## Plasma lipids of rats on a control or high-fat diet, before and after a meal (negative ion mode)

Rats were fed either a low-fat control diet or a high-fat diet, and plasma was sampled by cardiac puncture before or after a single meal. Lipid extracts were analysed by reversed-phase LC-MS in negative ion mode, covering free fatty acids, phospholipids and sphingolipids. Stearoyl-CoA desaturase makes monounsaturated fatty acids such as palmitoleic acid (16:1) from saturated precursors.

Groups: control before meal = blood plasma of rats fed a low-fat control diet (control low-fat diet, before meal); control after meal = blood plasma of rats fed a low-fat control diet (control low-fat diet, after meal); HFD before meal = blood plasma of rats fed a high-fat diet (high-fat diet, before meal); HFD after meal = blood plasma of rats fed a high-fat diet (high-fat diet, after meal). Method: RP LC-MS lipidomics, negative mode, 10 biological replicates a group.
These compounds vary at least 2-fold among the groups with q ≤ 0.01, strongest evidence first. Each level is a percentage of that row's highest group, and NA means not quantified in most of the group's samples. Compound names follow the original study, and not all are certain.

name	control before meal	control after meal	HFD before meal	HFD after meal
PC 18:2_20:5	100	88	10	5
LPC 16:1	100	69	14	15
PC 32:1	100	93	14	28
PC 36:5	100	67	14	18
PC 36:6	97	100	10	7
PC 40:7	100	96	17	17
PE O-40:4	15	25	59	100
PC 34:4	100	89	20	21
PC 34:3	100	88	23	39
PE O-16:1_22:3	22	25	69	100
Eicosapentaenoic acid	100	27	27	10
Cer 18:2;O2/24:0	100	63	8	11
PI 36:1	24	19	39	100
PC 32:2	91	100	33	42
Cer 42:0;O3	32	62	52	100
GlcCer 18:1;O2/24:1	93	100	23	25
LPC 18:1	100	84	53	47
PC 38:5	100	97	50	44
PE 34:1	32	100	21	95
PC 33:1	100	95	42	72
LPC 20:3	100	61	56	38
PE 36:2	24	64	54	100
PC 40:4	46	46	100	74
PE 36:3	22	55	27	100
PE O-40:5	44	46	76	100
Palmitoleic acid	100	27	25	19
Cer 40:0;O2	81	86	30	100
Cer 40:0;O3	29	44	57	100
Cer 18:1;O2/22:1	90	100	23	40
LPE 18:2	35	40	45	100
Cer 34:0;O2	59	80	31	100
Cer 42:3;O2	100	79	35	42
PC 16:0_18:3	100	93	45	53
SM 36:1;O2	49	58	100	89
PS 16:0_22:4	25	20	34	100
PG 36:2	18	47	39	100
FA 20:2	71	37	88	100
FA 22:6	100	50	49	35
Cer 18:1;O2/18:0	33	49	68	100
PI 18:0_22:5	100	92	55	39
PI 18:1_22:4	100	95	41	34
PE P-36:1 or PE O-36:2	35	35	69	100
LPC 22:4	25	46	100	46
5-HETE	100	19	39	31
PE P-18:0_18:2	44	53	77	100
PI 40:6	97	100	39	38
GlcCer 18:1;O2/22:0	93	100	62	38
Cer 40:2;O2	100	92	39	38
PC O-40:7	100	98	41	33
PC P-38:5 or PC O-38:6	89	100	55	44
Cer 18:1;O2/24:1	94	100	39	36
FA 20:4	100	46	72	48
Dihomo-gamma-linolenic acid	100	43	63	36
Cer 36:1;O2	50	46	81	100
MGDG 17:0_20:4	65	100	46	42
Gamma-linolenic acid	100	38	52	43
LPC O-16:0	97	100	98	43
Myristoleic acid	100	38	52	38
FA 18:2	100	40	74	72
Linoleic acid	100	41	78	76
PI 34:1	76	67	37	100
FA 16:2	100	43	66	50
SM 40:3;O2	90	100	57	44
Cer 18:1;O2/20:0	42	53	59	100
FA 18:1	96	50	82	100
Cer 41:2;O2	100	98	44	59
PE 34:2	49	99	60	100
LPC O-18:1	45	60	100	53

Free eicosapentaenoic and palmitoleic acid, together with omega-3-containing phosphatidylcholines such as PC 18:2_20:5, PC 36:5 and PC 40:7, are highest in control rats before the meal and much lower on the high-fat diet. Free eicosapentaenoic and palmitoleic acid also fall after the meal in control rats. Several ether-linked PEs (PE O-40:4, PE O-16:1_22:3) peak in high-fat-fed rats after the meal.